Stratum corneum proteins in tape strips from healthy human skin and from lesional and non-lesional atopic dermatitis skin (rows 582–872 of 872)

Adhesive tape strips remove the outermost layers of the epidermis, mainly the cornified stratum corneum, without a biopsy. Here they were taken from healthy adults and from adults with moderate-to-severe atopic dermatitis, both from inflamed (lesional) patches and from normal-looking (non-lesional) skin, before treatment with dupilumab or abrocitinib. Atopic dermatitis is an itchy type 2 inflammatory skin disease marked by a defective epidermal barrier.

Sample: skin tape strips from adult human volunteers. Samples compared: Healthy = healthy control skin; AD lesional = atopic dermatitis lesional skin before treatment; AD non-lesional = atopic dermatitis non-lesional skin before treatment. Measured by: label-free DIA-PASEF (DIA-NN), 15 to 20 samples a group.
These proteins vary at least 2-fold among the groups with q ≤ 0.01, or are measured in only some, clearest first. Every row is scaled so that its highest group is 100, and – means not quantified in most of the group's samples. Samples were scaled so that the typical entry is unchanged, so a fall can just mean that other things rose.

Gene name,Healthy,AD lesional,AD non-lesional
AKR1B10,–,100,32
GNB1,–,35,100
CST6,96,44,100
PYCARD,–,100,40
HNRNPH2,–,100,40
PCYOX1,100,43,82
ATP6AP2,100,45,80
CSTB,45,100,51
TARS1,–,100,47
REXO2,100,37,69
RPS14,–,100,32
KRTAP24-1,–,25,100
ANXA5,37,100,59
FBL,–,100,37
LTF,28,78,100
HNRNPA1,–,100,31
SFPQ,–,100,32
HINT3,100,36,68
PRPF3,–,38,100
PCMT1,44,100,46
RPS12,–,100,40
PHB1,44,100,60
HNRNPK,–,100,41
KRT80,77,47,100
SDR16C5,43,100,46
H1-5,–,100,48
PRDX3,100,44,97
FZD1,–,27,100
FBXO6,100,42,81
OXSR1,–,100,50
KRT13,83,37,100
MGAT1,100,44,90
ARL8B,39,100,55
CCT4,–,100,40
CARMIL1,–,33,100
KLK7,83,42,100
GDA,100,23,36
SPTAN1,–,100,50
HSD11B1,98,31,100
RPS4X,–,100,35
IGKV2-28/IGKV2D-28,28,100,46
SARS1,–,100,41
VPS35,34,100,51
PSMC2,–,100,41
XRCC6,–,100,33
YWHAQ,–,100,43
NCKAP1,–,100,45
HLA-A,36,100,81
YKT6,100,47,76
UBE2V1,–,100,27
LGALS3,39,100,81
RAB6A,47,100,63
RAB22A,43,100,57
TXNDC17,–,100,38
GNA11,100,44,99
KRT74,76,30,100
HNRNPC,–,100,44
RPS10,–,100,36
CNNM4,100,40,78
WDR1,40,100,53
GAPDH,100,29,74
PODXL,55,26,100
NLRP10,–,100,38
SSR4,92,49,100
EFR3A,100,34,67
PDCD6IP,42,100,56
CSNK1A1,–,100,39
DDB1,100,48,76
KRT82,64,25,100
PPA2,100,42,50
SBSN,78,38,100
S100A10,24,100,22
HMOX1,38,100,58
HERC4,100,38,85
MYH9,38,100,38
GNPNAT1,100,34,74
LYZ,67,36,100
KRT34,53,30,100
PI3,–,100,44
DDT,–,100,40
F2,29,100,80
HSPA9,–,100,47
SLC25A3,42,100,56
DIPK2A,–,35,100
EIF2S3,–,100,40
PSMD12,–,100,46
MEMO1,99,44,100
SMPD3,100,48,99
DAG1,–,38,100
RPL8,–,100,38
PSMD2,–,100,40
PLCH1,100,29,75
STX4,100,41,82
PPP2CB,–,100,45
PRDX1,44,100,75
LMNB1,–,100,44
PYCR3,100,43,56
PRDX4,93,49,100
SERPINB3,38,100,42
NDUFS8,85,43,100
QARS1,35,100,47
METAP2,100,49,74
PLSCR3,100,38,87
PLCD1,37,100,62
IGHG2,34,100,77
PAICS,95,49,100
NUP188,–,40,100
CALM1/CALM2/CALM3,–,100,23
PLG,22,100,49
CMPK1,–,100,43
CAPN1,100,41,66
CSE1L,–,100,48
MAN2C1,100,39,93
VDAC3,49,100,84
PRSS27,35,100,57
VARS1,–,100,46
CASK,–,40,100
APOB,31,100,89
ANXA3,37,100,89
SORD,–,100,29
ADK,–,100,43
TMED1,–,34,100
EIF3E,–,100,48
ENO3,–,100,50
GCA,31,97,100
AHCY,44,100,81
SF3B4,100,28,75
AP1S1,–,100,47
CWH43,100,49,60
YWHAG,–,100,48
CTNNA1,37,100,43
VIM,34,100,82
KLK9,41,100,87
WDR36,–,36,100
KRT73,–,39,100
ARCN1,–,100,46
ACLY,–,100,49
TPRG1,–,100,49
CDC42,–,100,46
ATP6V1C2,–,100,44
CRABP2,–,100,46
HSPA6,–,100,35
DSC1,95,47,100
PPA1,78,100,44
TMPRSS13,100,44,100
SEC24C,–,100,48
SCGB2A1,42,29,100
GDI2,42,100,59
S100A6,–,100,39
UNC45A,34,100,43
POR,42,100,48
NAGK,43,100,59
RARS1,36,100,51
PRDX5,–,100,46
PA2G4,–,100,50
EIF3I,–,100,50
RUVBL1,–,100,48
RPL27,–,100,43
KIF13B,–,100,47
TPM4,48,100,53
RUVBL2,–,100,48
CTTN,–,100,48
PSMB9,100,44,95
ATP2A2,40,100,58
ABCE1,100,47,44
ANXA4,48,100,77
YWHAB,–,100,41
AP1M2,–,100,47
EIF3B,–,100,42
BAG6,–,100,49
LRRC15,64,37,100
BZW1,–,100,47
GRN,100,32,63
AKR1B1,–,100,36
NSDHL,–,100,36
PITPNA,–,100,44
CAPG,–,100,31
CBR4,100,39,83
UROD,100,50,91
FAM83H,–,100,41
CYFIP1,–,100,49
ADH7,–,40,100
IL1R2,100,42,93
MVK,–,100,48
MAP4,–,100,47
HMGCS1,–,100,44
STRAP,–,100,49
RPS13,–,100,45
UBE2L3,–,100,47
IPO7,–,100,48
VAPA,–,100,47
DNAJB1,–,100,49
PSMD7,–,100,48
TMED7,100,50,94
DPM1,–,100,49
PDLIM5,47,100,51
CCT5,–,100,43
PEPD,100,34,52
CAPNS2,92,46,100
IGLV1-47,34,100,65
CEACAM5,100,44,84
CPVL,100,46,75
VKORC1,48,100,86
PGM2,–,100,49
ILF3,–,100,48
RPTN,–,46,100
RPL35,–,100,45
HAL,100,37,71
RPS24,–,100,49
EIF3J,–,100,46
APEX1,–,100,43
TWF1,–,100,47
DSC2,93,40,100
ANK3,100,43,46
DDX39B,–,100,48
ARPC1A,–,100,38
EIF5A,–,100,47
GLRX3,–,100,42
RPL35A,–,100,38
SLC12A6/SLC12A4,–,40,100
DYNLT3,–,100,46
CHID1,–,47,100
BPIFC,100,49,77
SUPT16H,100,46,62
TTLL12,–,100,49
RPS23,–,100,49
FARSB,–,100,49
NARS1,–,100,41
PRKCH,–,48,100
ERLIN1,100,48,72
COX5B,49,100,64
THBS1,–,42,100
PEX11B,100,47,55
UBE2K,–,100,50
DDAH2,100,41,67
VSIG8,–,38,100
IL37,53,41,100
IAH1,100,47,96
TRPM4,79,49,100
TXNL1,–,100,48
PSMD3,–,100,50
GJB3,–,45,100
HSPG2,–,46,100
KDSR,100,49,97
GPC1,100,49,99
NDUFV2,–,100,50
VPS41,–,44,100
LYPLA1,100,53,39
CA6,100,40,90
GLUL,42,100,68
ILF2,–,100,48
SH3BGRL,–,100,47
KRT36,–,46,100
SLURP2,77,44,100
KYAT3,–,100,45
SERPINA3,43,93,100
IL34,100,–,48
MBLAC1,–,48,100
MFGE8,100,44,82
CTSD,71,48,100
KARS1,–,100,48
ENO2,100,43,65
RAB9A,52,100,50
RPL17,–,100,44
MYH14,45,100,61
GLB1L3,–,50,100
CTSC,100,45,68
EIF3A,–,100,50
ACP1,100,52,48
RPS19,–,100,49
KRT35,–,46,100
RTN3,42,100,62
ARHGDIA,–,100,49
REEP5,100,48,78
PGAM1,–,100,43
KCTD12,100,44,89
EML4,82,47,100
RPL32,–,100,46
STX18,–,50,100
MYDGF,100,46,47
CS,43,100,85
LMO7,–,100,50
CORO1B,–,100,44
S100A14,48,62,100
TJP2,–,100,48
STOM,47,95,100
ORM1,–,100,46
ADAM10,–,47,100
NAXD,100,48,87
CTNNBIP1,–,100,49
H3-7,–,100,55